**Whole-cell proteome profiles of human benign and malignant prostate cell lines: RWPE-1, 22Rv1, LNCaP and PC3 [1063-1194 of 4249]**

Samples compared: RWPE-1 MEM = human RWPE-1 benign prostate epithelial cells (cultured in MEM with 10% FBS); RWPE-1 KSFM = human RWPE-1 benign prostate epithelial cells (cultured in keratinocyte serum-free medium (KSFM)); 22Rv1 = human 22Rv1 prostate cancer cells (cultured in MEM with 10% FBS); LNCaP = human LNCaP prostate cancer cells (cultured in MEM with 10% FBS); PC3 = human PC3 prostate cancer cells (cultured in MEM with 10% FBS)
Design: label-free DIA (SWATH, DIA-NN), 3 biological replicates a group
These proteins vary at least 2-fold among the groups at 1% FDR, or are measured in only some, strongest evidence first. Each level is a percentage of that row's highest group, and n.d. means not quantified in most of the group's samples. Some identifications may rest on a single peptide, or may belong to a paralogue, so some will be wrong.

Thioredoxin reductase-like selenoprotein T (SELENOT) [P62341]: RWPE-1 MEM = 100, RWPE-1 KSFM = 89, 22Rv1 = 26, LNCaP = 60, PC3 = 43; Long-chain fatty acid transport protein 2 (SLC27A2) [O14975]: RWPE-1 MEM = 42, RWPE-1 KSFM = 46, 22Rv1 = 63, LNCaP = 100, PC3 = 26; Fibroblast growth factor 2 (FGF2) [P09038]: RWPE-1 MEM = 24, RWPE-1 KSFM = 14, 22Rv1 = n.d., LNCaP = n.d., PC3 = 100; Spectrin beta chain, non-erythrocytic 2 (SPTBN2) [O15020]: RWPE-1 MEM = 100, RWPE-1 KSFM = 96, 22Rv1 = 27, LNCaP = 50, PC3 = 62; Sorcin (SRI) [P30626]: RWPE-1 MEM = 100, RWPE-1 KSFM = 83, 22Rv1 = 40, LNCaP = 32, PC3 = 82; Beta/gamma crystallin domain-containing protein 1 (CRYBG1) [Q9Y4K1]: RWPE-1 MEM = 87, RWPE-1 KSFM = 100, 22Rv1 = 13, LNCaP = 15, PC3 = 29; Transmembrane protein 11, mitochondrial (TMEM11) [P17152]: RWPE-1 MEM = 89, RWPE-1 KSFM = 100, 22Rv1 = 47, LNCaP = 54, PC3 = 33; eIF5-mimic protein 2 (BZW1) [Q7L1Q6]: RWPE-1 MEM = 41, RWPE-1 KSFM = 28, 22Rv1 = 32, LNCaP = 37, PC3 = 100; Phosphatidylethanolamine-binding protein 1 (PEBP1) [P30086]: RWPE-1 MEM = 30, RWPE-1 KSFM = 36, 22Rv1 = 87, LNCaP = 100, PC3 = 39; FLYWCH family member 2 (FLYWCH2) [Q96CP2]: RWPE-1 MEM = 30, RWPE-1 KSFM = 32, 22Rv1 = 67, LNCaP = 100, PC3 = 26; Elongation factor G, mitochondrial (GFM1) [Q96RP9]: RWPE-1 MEM = 41, RWPE-1 KSFM = 48, 22Rv1 = 73, LNCaP = 100, PC3 = 33; Ankyrin repeat domain-containing protein 13A (ANKRD13A) [Q8IZ07]: RWPE-1 MEM = 100, RWPE-1 KSFM = 53, 22Rv1 = 25, LNCaP = 30, PC3 = 60; Annexin A7 (ANXA7) [P20073]: RWPE-1 MEM = 23, RWPE-1 KSFM = 23, 22Rv1 = 20, LNCaP = 22, PC3 = 100; Long-chain-fatty-acid--CoA ligase 4 (ACSL4) [O60488]: RWPE-1 MEM = 57, RWPE-1 KSFM = 60, 22Rv1 = 22, LNCaP = 13, PC3 = 100; Coronin-1B (CORO1B) [Q9BR76]: RWPE-1 MEM = 44, RWPE-1 KSFM = 29, 22Rv1 = 70, LNCaP = 51, PC3 = 100; RCC1-like G exchanging factor-like protein (RCC1L) [Q96I51]: RWPE-1 MEM = 31, RWPE-1 KSFM = 28, 22Rv1 = 100, LNCaP = 55, PC3 = 52; 4-hydroxy-2-oxoglutarate aldolase, mitochondrial (HOGA1) [Q86XE5]: RWPE-1 MEM = n.d., RWPE-1 KSFM = n.d., 22Rv1 = 22, LNCaP = 100, PC3 = n.d.; Stomatin-like protein 2, mitochondrial (STOML2) [Q9UJZ1]: RWPE-1 MEM = 100, RWPE-1 KSFM = 97, 22Rv1 = 70, LNCaP = 74, PC3 = 31; Proton-coupled zinc antiporter SLC30A9, mitochondrial (SLC30A9) [Q6PML9]: RWPE-1 MEM = 29, RWPE-1 KSFM = 33, 22Rv1 = 100, LNCaP = 85, PC3 = 53; V-type proton ATPase catalytic subunit A (ATP6V1A) [P38606]: RWPE-1 MEM = 40, RWPE-1 KSFM = 31, 22Rv1 = 100, LNCaP = 87, PC3 = 61; Erbin (ERBIN) [Q96RT1]: RWPE-1 MEM = 100, RWPE-1 KSFM = 63, 22Rv1 = 56, LNCaP = 34, PC3 = 30; Signal peptidase complex subunit 3 (SPCS3) [P61009]: RWPE-1 MEM = 68, RWPE-1 KSFM = 65, 22Rv1 = 100, LNCaP = 40, PC3 = 34; Dual specificity protein phosphatase 3 (DUSP3) [P51452]: RWPE-1 MEM = 50, RWPE-1 KSFM = 38, 22Rv1 = 32, LNCaP = 67, PC3 = 100; DNA ligase 1 (LIG1) [P18858]: RWPE-1 MEM = 51, RWPE-1 KSFM = 62, 22Rv1 = 100, LNCaP = 29, PC3 = 39; Cytochrome c oxidase assembly factor 3 homolog, mitochondrial (COA3) [Q9Y2R0]: RWPE-1 MEM = 45, RWPE-1 KSFM = 34, 22Rv1 = 100, LNCaP = 68, PC3 = 24.
Nucleoside diphosphate kinase 3 (NME3) [Q13232]: RWPE-1 MEM = 32, RWPE-1 KSFM = 33, 22Rv1 = 84, LNCaP = 100, PC3 = 48; Torsin-1A-interacting protein 2 (TOR1AIP2) [Q8NFQ8]: RWPE-1 MEM = 100, RWPE-1 KSFM = 49, 22Rv1 = 36, LNCaP = 28, PC3 = 35; Acidic leucine-rich nuclear phosphoprotein 32 family member E (ANP32E) [Q9BTT0]: RWPE-1 MEM = 33, RWPE-1 KSFM = 41, 22Rv1 = 100, LNCaP = 28, PC3 = 26; Mitochondrial chaperone BCS1 (BCS1L) [Q9Y276]: RWPE-1 MEM = 81, RWPE-1 KSFM = 100, 22Rv1 = 47, LNCaP = 62, PC3 = 28; Putative RNA-binding regulatory peptide (SEPTIN14P20/SEPTIN14) [C0HM01]: RWPE-1 MEM = 81, RWPE-1 KSFM = 100, 22Rv1 = 20, LNCaP = 24, PC3 = 35; Growth factor receptor-bound protein 7 (GRB7) [Q14451]: RWPE-1 MEM = 100, RWPE-1 KSFM = 48, 22Rv1 = 28, LNCaP = n.d., PC3 = 20; Serpin B13 (SERPINB13) [Q9UIV8]: RWPE-1 MEM = 100, RWPE-1 KSFM = 95, 22Rv1 = 34, LNCaP = n.d., PC3 = 9; Glia-derived nexin (SERPINE2) [P07093]: RWPE-1 MEM = n.d., RWPE-1 KSFM = n.d., 22Rv1 = n.d., LNCaP = 12, PC3 = 100; Alpha-synuclein (SNCA) [P37840]: RWPE-1 MEM = 71, RWPE-1 KSFM = 100, 22Rv1 = 13, LNCaP = n.d., PC3 = n.d.; Alkyldihydroxyacetonephosphate synthase, peroxisomal (AGPS) [O00116]: RWPE-1 MEM = 78, RWPE-1 KSFM = 100, 22Rv1 = 34, LNCaP = 56, PC3 = 82; Serine/threonine-protein kinase PAK 4 (PAK4) [O96013]: RWPE-1 MEM = 33, RWPE-1 KSFM = 29, 22Rv1 = 100, LNCaP = 76, PC3 = 48; Peptide-N(4)-(N-acetyl-beta-glucosaminyl)asparagine amidase (NGLY1) [Q96IV0]: RWPE-1 MEM = 54, RWPE-1 KSFM = 28, 22Rv1 = 91, LNCaP = 90, PC3 = 100; Ubiquitin domain-containing protein 1 (UBTD1) [Q9HAC8]: RWPE-1 MEM = 89, RWPE-1 KSFM = 94, 22Rv1 = 18, LNCaP = 25, PC3 = 100; 2-oxoadipate dehydrogenase complex component E1 (DHTKD1) [Q96HY7]: RWPE-1 MEM = 52, RWPE-1 KSFM = 62, 22Rv1 = 100, LNCaP = 25, PC3 = 25; Hormone-sensitive lipase (LIPE) [Q05469]: RWPE-1 MEM = 100, RWPE-1 KSFM = 70, 22Rv1 = 24, LNCaP = n.d., PC3 = n.d.; Prostaglandin reductase 1 (PTGR1) [Q14914]: RWPE-1 MEM = 83, RWPE-1 KSFM = 100, 22Rv1 = 62, LNCaP = 63, PC3 = 29; AH receptor-interacting protein (AIP) [O00170]: RWPE-1 MEM = 31, RWPE-1 KSFM = 30, 22Rv1 = 31, LNCaP = 35, PC3 = 100; Superoxide dismutase [Mn], mitochondrial (SOD2) [P04179]: RWPE-1 MEM = 100, RWPE-1 KSFM = 96, 22Rv1 = 94, LNCaP = 29, PC3 = 50; Signal peptidase complex subunit 2 (SPCS2) [Q15005]: RWPE-1 MEM = 68, RWPE-1 KSFM = 65, 22Rv1 = 100, LNCaP = 40, PC3 = 36; Heat shock protein 105 kDa (HSPH1) [Q92598]: RWPE-1 MEM = 100, RWPE-1 KSFM = 66, 22Rv1 = 35, LNCaP = 68, PC3 = 54; Islet cell autoantigen 1 (ICA1) [Q05084]: RWPE-1 MEM = 22, RWPE-1 KSFM = 27, 22Rv1 = 69, LNCaP = 100, PC3 = 24; Nucleoside diphosphate-linked moiety X motif 6 (NUDT6) [P53370]: RWPE-1 MEM = 21, RWPE-1 KSFM = 21, 22Rv1 = 66, LNCaP = 100, PC3 = 33; Actin-binding LIM protein 1 (ABLIM1) [O14639]: RWPE-1 MEM = 82, RWPE-1 KSFM = 100, 22Rv1 = n.d., LNCaP = 20, PC3 = 17; Tuftelin (TUFT1) [Q9NNX1]: RWPE-1 MEM = 100, RWPE-1 KSFM = 23, 22Rv1 = 27, LNCaP = 21, PC3 = 23; Sterile alpha motif domain-containing protein 9 (SAMD9) [Q5K651]: RWPE-1 MEM = 100, RWPE-1 KSFM = 22, 22Rv1 = n.d., LNCaP = n.d., PC3 = 53.
STE20-like serine/threonine-protein kinase (SLK) [Q9H2G2]: RWPE-1 MEM = 96, RWPE-1 KSFM = 100, 22Rv1 = 42, LNCaP = 34, PC3 = 44; Phytanoyl-CoA dioxygenase, peroxisomal (PHYH) [O14832]: RWPE-1 MEM = 31, RWPE-1 KSFM = 23, 22Rv1 = 77, LNCaP = 100, PC3 = 34; Calcium uptake protein 1, mitochondrial (MICU1) [Q9BPX6]: RWPE-1 MEM = 100, RWPE-1 KSFM = 98, 22Rv1 = 45, LNCaP = 60, PC3 = 30; V-type proton ATPase subunit B, brain isoform (ATP6V1B2) [P21281]: RWPE-1 MEM = 41, RWPE-1 KSFM = 35, 22Rv1 = 97, LNCaP = 100, PC3 = 80; Serine/threonine-protein kinase 24 (STK24) [Q9Y6E0]: RWPE-1 MEM = 100, RWPE-1 KSFM = 96, 22Rv1 = 78, LNCaP = 35, PC3 = 79; Schlafen family member 5 (SLFN5) [Q08AF3]: RWPE-1 MEM = 67, RWPE-1 KSFM = 52, 22Rv1 = n.d., LNCaP = 29, PC3 = 100; Mitochondrial glutathione transporter SLC25A40 (SLC25A40) [Q8TBP6]: RWPE-1 MEM = 29, RWPE-1 KSFM = 40, 22Rv1 = 100, LNCaP = 73, PC3 = 46; Inositol polyphosphate 1-phosphatase (INPP1) [P49441]: RWPE-1 MEM = 100, RWPE-1 KSFM = 43, 22Rv1 = n.d., LNCaP = n.d., PC3 = 16; Protein phosphatase 1A (PPM1A) [P35813]: RWPE-1 MEM = 29, RWPE-1 KSFM = 29, 22Rv1 = 39, LNCaP = 100, PC3 = 60; D-2-hydroxyglutarate dehydrogenase, mitochondrial (D2HGDH) [Q8N465]: RWPE-1 MEM = 28, RWPE-1 KSFM = 39, 22Rv1 = 100, LNCaP = 77, PC3 = 76; Interferon-induced helicase C domain-containing protein 1 (IFIH1) [Q9BYX4]: RWPE-1 MEM = 100, RWPE-1 KSFM = 24, 22Rv1 = 39, LNCaP = 27, PC3 = 89; LIM domain-containing protein ajuba (AJUBA) [Q96IF1]: RWPE-1 MEM = 80, RWPE-1 KSFM = 100, 22Rv1 = 11, LNCaP = n.d., PC3 = 18; Protein phosphatase 3 catalytic subunit alpha (PPP3CA) [Q08209]: RWPE-1 MEM = 31, RWPE-1 KSFM = 41, 22Rv1 = 100, LNCaP = 83, PC3 = 50; Tetraspanin-13 (TSPAN13/TSPAN31) [O95857]: RWPE-1 MEM = 31, RWPE-1 KSFM = 28, 22Rv1 = 32, LNCaP = 100, PC3 = 73; RNA-binding protein with multiple splicing (RBPMS) [Q93062]: RWPE-1 MEM = n.d., RWPE-1 KSFM = n.d., 22Rv1 = 26, LNCaP = 26, PC3 = 100; Phosphorylase b kinase regulatory subunit alpha, skeletal muscle isoform (PHKA1) [P46020]: RWPE-1 MEM = 27, RWPE-1 KSFM = 39, 22Rv1 = 62, LNCaP = 100, PC3 = 86; DCC-interacting protein 13-alpha (APPL1) [Q9UKG1]: RWPE-1 MEM = 34, RWPE-1 KSFM = 35, 22Rv1 = 100, LNCaP = 63, PC3 = 58; Golgi reassembly-stacking protein 2 (GORASP2) [Q9H8Y8]: RWPE-1 MEM = 75, RWPE-1 KSFM = 71, 22Rv1 = 26, LNCaP = 75, PC3 = 100; Uridine 5'-monophosphate synthase (UMPS) [P11172]: RWPE-1 MEM = 87, RWPE-1 KSFM = 90, 22Rv1 = 100, LNCaP = 45, PC3 = 36; Nucleoside diphosphate phosphatase ENTPD5 (ENTPD5) [O75356]: RWPE-1 MEM = 21, RWPE-1 KSFM = 18, 22Rv1 = 34, LNCaP = 100, PC3 = 36; Helicase-like transcription factor (HLTF) [Q14527]: RWPE-1 MEM = 31, RWPE-1 KSFM = 62, 22Rv1 = 100, LNCaP = 53, PC3 = 74; Chronophin (PDXP) [Q96GD0]: RWPE-1 MEM = 26, RWPE-1 KSFM = 28, 22Rv1 = 100, LNCaP = 90, PC3 = 71; Inositol-trisphosphate 3-kinase C (ITPKC) [Q96DU7]: RWPE-1 MEM = 100, RWPE-1 KSFM = 70, 22Rv1 = 47, LNCaP = 24, PC3 = 28; Tropomyosin alpha-4 chain (TPM4) [P67936]: RWPE-1 MEM = 100, RWPE-1 KSFM = 68, 22Rv1 = 47, LNCaP = 28, PC3 = 68; Ribosome biogenesis protein NOP53 (NOP53) [Q9NZM5]: RWPE-1 MEM = 79, RWPE-1 KSFM = 53, 22Rv1 = 24, LNCaP = 100, PC3 = 34.
ATP synthase mitochondrial F1 complex assembly factor 1 (ATPAF1) [Q5TC12]: RWPE-1 MEM = 33, RWPE-1 KSFM = 38, 22Rv1 = 100, LNCaP = 79, PC3 = 45; Interleukin-18 (IL18) [Q14116]: RWPE-1 MEM = 100, RWPE-1 KSFM = 85, 22Rv1 = n.d., LNCaP = 4, PC3 = 31; Glycerol-3-phosphate dehydrogenase, mitochondrial (GPD2) [P43304]: RWPE-1 MEM = 100, RWPE-1 KSFM = 95, 22Rv1 = 29, LNCaP = 52, PC3 = 79; Deoxycytidine kinase (DCK) [P27707]: RWPE-1 MEM = 36, RWPE-1 KSFM = 33, 22Rv1 = 75, LNCaP = 100, PC3 = 47; Alpha-aminoadipic semialdehyde dehydrogenase (ALDH7A1) [P49419]: RWPE-1 MEM = 28, RWPE-1 KSFM = 40, 22Rv1 = 67, LNCaP = n.d., PC3 = 100; Endoplasmic reticulum-Golgi intermediate compartment protein 2 (ERGIC2) [Q96RQ1]: RWPE-1 MEM = 48, RWPE-1 KSFM = 43, 22Rv1 = 31, LNCaP = 38, PC3 = 100; Tumor protein p63-regulated gene 1-like protein (TPRG1L) [Q5T0D9]: RWPE-1 MEM = 43, RWPE-1 KSFM = 38, 22Rv1 = 23, LNCaP = 40, PC3 = 100; Methyltransferase-like 26 (METTL26) [Q96S19]: RWPE-1 MEM = 28, RWPE-1 KSFM = 33, 22Rv1 = 68, LNCaP = 100, PC3 = 57; Arf-GAP with SH3 domain, ANK repeat and PH domain-containing protein 1 (ASAP1) [Q9ULH1]: RWPE-1 MEM = 25, RWPE-1 KSFM = 22, 22Rv1 = 23, LNCaP = 23, PC3 = 100; DNA ligase 3 (LIG3) [P49916]: RWPE-1 MEM = 37, RWPE-1 KSFM = 51, 22Rv1 = 100, LNCaP = 70, PC3 = 33; RuvB-like 1 (RUVBL1) [Q9Y265]: RWPE-1 MEM = 72, RWPE-1 KSFM = 100, 22Rv1 = 79, LNCaP = 53, PC3 = 32; Mitochondrial antiviral-signaling protein (MAVS) [Q7Z434]: RWPE-1 MEM = 65, RWPE-1 KSFM = 56, 22Rv1 = 28, LNCaP = 50, PC3 = 100; Ubiquitin-like modifier-activating enzyme 5 (UBA5) [Q9GZZ9]: RWPE-1 MEM = 45, RWPE-1 KSFM = 52, 22Rv1 = 100, LNCaP = 71, PC3 = 30; Protein GOLM2 (GOLM2) [Q6P4E1]: RWPE-1 MEM = 39, RWPE-1 KSFM = 20, 22Rv1 = 54, LNCaP = 100, PC3 = 76; Spartin (SPART) [Q8N0X7]: RWPE-1 MEM = 100, RWPE-1 KSFM = 70, 22Rv1 = n.d., LNCaP = n.d., PC3 = 28; Transmembrane protein 87A (TMEM87A) [Q8NBN3]: RWPE-1 MEM = 62, RWPE-1 KSFM = 64, 22Rv1 = 33, LNCaP = 100, PC3 = 66; Derlin-1 (DERL1) [Q9BUN8]: RWPE-1 MEM = 53, RWPE-1 KSFM = 43, 22Rv1 = 47, LNCaP = 27, PC3 = 100; GTP cyclohydrolase 1 feedback regulatory protein (GCHFR) [P30047]: RWPE-1 MEM = n.d., RWPE-1 KSFM = n.d., 22Rv1 = 100, LNCaP = 50, PC3 = 25; Mismatch repair endonuclease PMS2 (PMS2) [P54278]: RWPE-1 MEM = 24, RWPE-1 KSFM = 31, 22Rv1 = 100, LNCaP = 90, PC3 = 29; Atypical kinase COQ8B, mitochondrial (COQ8B) [Q96D53]: RWPE-1 MEM = 71, RWPE-1 KSFM = 100, 22Rv1 = 44, LNCaP = 25, PC3 = 19; Exosome complex component RRP4 (EXOSC2) [Q13868]: RWPE-1 MEM = 88, RWPE-1 KSFM = 100, 22Rv1 = 58, LNCaP = 66, PC3 = 31; PRA1 family protein 2 (PRAF2) [O60831]: RWPE-1 MEM = 29, RWPE-1 KSFM = 34, 22Rv1 = 100, LNCaP = 38, PC3 = n.d.; Peptidyl-prolyl cis-trans isomerase FKBP4 (FKBP4) [Q02790]: RWPE-1 MEM = 51, RWPE-1 KSFM = 61, 22Rv1 = 100, LNCaP = 93, PC3 = 33; Inositol monophosphatase 1 (IMPA1) [P29218]: RWPE-1 MEM = 31, RWPE-1 KSFM = 38, 22Rv1 = 68, LNCaP = 86, PC3 = 100; Protein bicaudal D homolog 2 (BICD2) [Q8TD16]: RWPE-1 MEM = 100, RWPE-1 KSFM = 89, 22Rv1 = 35, LNCaP = 30, PC3 = 49.
C2 domain-containing protein 5 (C2CD5) [Q86YS7]: RWPE-1 MEM = 27, RWPE-1 KSFM = 33, 22Rv1 = 100, LNCaP = 35, PC3 = 41; Voltage-gated potassium channel subunit beta-2 (KCNAB2) [Q13303]: RWPE-1 MEM = 51, RWPE-1 KSFM = 62, 22Rv1 = 20, LNCaP = 44, PC3 = 100; Non-homologous end-joining factor 1 (NHEJ1) [Q9H9Q4]: RWPE-1 MEM = 100, RWPE-1 KSFM = 98, 22Rv1 = 22, LNCaP = 19, PC3 = 23; Testis-specific Y-encoded-like protein 1 (TSPYL1) [Q9H0U9]: RWPE-1 MEM = 85, RWPE-1 KSFM = 43, 22Rv1 = 49, LNCaP = 100, PC3 = 29; Ubiquitin carboxyl-terminal hydrolase 13 (USP13) [Q92995]: RWPE-1 MEM = 17, RWPE-1 KSFM = 23, 22Rv1 = 100, LNCaP = 95, PC3 = 79; Apoptotic chromatin condensation inducer in the nucleus (ACIN1) [Q9UKV3]: RWPE-1 MEM = 90, RWPE-1 KSFM = 100, 22Rv1 = 40, LNCaP = 35, PC3 = 35; Signal transducer and activator of transcription 3 (STAT3) [P40763]: RWPE-1 MEM = 100, RWPE-1 KSFM = 56, 22Rv1 = 30, LNCaP = 43, PC3 = 24; UTP--glucose-1-phosphate uridylyltransferase (UGP2) [Q16851]: RWPE-1 MEM = 97, RWPE-1 KSFM = 100, 22Rv1 = 77, LNCaP = 35, PC3 = 81; ER lumen protein-retaining receptor 3 (KDELR3) [O43731]: RWPE-1 MEM = n.d., RWPE-1 KSFM = n.d., 22Rv1 = 14, LNCaP = 15, PC3 = 100; Endophilin-A2 (SH3GL1) [Q99961]: RWPE-1 MEM = 100, RWPE-1 KSFM = 65, 22Rv1 = 32, LNCaP = 45, PC3 = 53; Protein CIP2A (CIP2A) [Q8TCG1]: RWPE-1 MEM = 25, RWPE-1 KSFM = 34, 22Rv1 = 51, LNCaP = 45, PC3 = 100; Secernin-2 (SCRN2) [Q96FV2]: RWPE-1 MEM = 22, RWPE-1 KSFM = 25, 22Rv1 = 59, LNCaP = n.d., PC3 = 100; Transmembrane protein 205 (TMEM205) [Q6UW68]: RWPE-1 MEM = 29, RWPE-1 KSFM = 30, 22Rv1 = 100, LNCaP = 97, PC3 = 62; Mitochondrial carrier homolog 2 (MTCH2) [Q9Y6C9]: RWPE-1 MEM = 58, RWPE-1 KSFM = 64, 22Rv1 = 44, LNCaP = 100, PC3 = 32; Pescadillo homolog (PES1) [O00541]: RWPE-1 MEM = 56, RWPE-1 KSFM = 57, 22Rv1 = 30, LNCaP = 100, PC3 = 33; Mitochondrial ornithine transporter 1 (SLC25A15) [Q9Y619]: RWPE-1 MEM = 45, RWPE-1 KSFM = 57, 22Rv1 = 51, LNCaP = 100, PC3 = 25; DNL-type zinc finger protein (DNLZ) [Q5SXM8]: RWPE-1 MEM = 62, RWPE-1 KSFM = 60, 22Rv1 = 48, LNCaP = 100, PC3 = 22; Occludin (OCLN) [Q16625]: RWPE-1 MEM = 100, RWPE-1 KSFM = 40, 22Rv1 = 23, LNCaP = 29, PC3 = 22; Grainyhead-like protein 2 homolog (GRHL2) [Q6ISB3]: RWPE-1 MEM = 77, RWPE-1 KSFM = 78, 22Rv1 = 63, LNCaP = 100, PC3 = 22; Cytoplasmic dynein 1 light intermediate chain 1 (DYNC1LI1) [Q9Y6G9]: RWPE-1 MEM = 35, RWPE-1 KSFM = 47, 22Rv1 = 89, LNCaP = 72, PC3 = 100; ADP-sugar pyrophosphatase (NUDT5) [Q9UKK9]: RWPE-1 MEM = 85, RWPE-1 KSFM = 100, 22Rv1 = 36, LNCaP = 35, PC3 = 29; SH3 and PX domain-containing protein 2B (SH3PXD2B) [A1X283]: RWPE-1 MEM = 74, RWPE-1 KSFM = 100, 22Rv1 = 32, LNCaP = 54, PC3 = 70; Nectin-4 (NECTIN4) [Q96NY8]: RWPE-1 MEM = 100, RWPE-1 KSFM = 16, 22Rv1 = n.d., LNCaP = 25, PC3 = n.d.; General transcription factor IIE subunit 1 (GTF2E1) [P29083]: RWPE-1 MEM = 26, RWPE-1 KSFM = 29, 22Rv1 = 53, LNCaP = 100, PC3 = 28; Leucine-rich repeat-containing protein 20 (LRRC20) [Q8TCA0]: RWPE-1 MEM = 40, RWPE-1 KSFM = 48, 22Rv1 = 23, LNCaP = 50, PC3 = 100.
Persulfide dioxygenase ETHE1, mitochondrial (ETHE1) [O95571]: RWPE-1 MEM = 100, RWPE-1 KSFM = 96, 22Rv1 = 30, LNCaP = 70, PC3 = 67; Choline transporter-like protein 2 (SLC44A2) [Q8IWA5]: RWPE-1 MEM = 100, RWPE-1 KSFM = 69, 22Rv1 = 34, LNCaP = 51, PC3 = 27; Putative coiled-coil-helix-coiled-coil-helix domain-containing protein CHCHD2P9, mitochondrial (CHCHD2P9/CHCHD2) [Q5T1J5]: RWPE-1 MEM = 66, RWPE-1 KSFM = 40, 22Rv1 = 100, LNCaP = 63, PC3 = 19; Histone-lysine N-methyltransferase SMYD3 (SMYD3) [Q9H7B4]: RWPE-1 MEM = 27, RWPE-1 KSFM = 36, 22Rv1 = 72, LNCaP = 54, PC3 = 100; Protein FAM83B (FAM83B) [Q5T0W9]: RWPE-1 MEM = 100, RWPE-1 KSFM = 77, 22Rv1 = 13, LNCaP = n.d., PC3 = n.d.; Mitochondrial import inner membrane translocase subunit TIM50 (TIMM50) [Q3ZCQ8]: RWPE-1 MEM = 56, RWPE-1 KSFM = 65, 22Rv1 = 32, LNCaP = 100, PC3 = 40; Secernin-1 (SCRN1) [Q12765]: RWPE-1 MEM = 67, RWPE-1 KSFM = 68, 22Rv1 = 14, LNCaP = 6, PC3 = 100.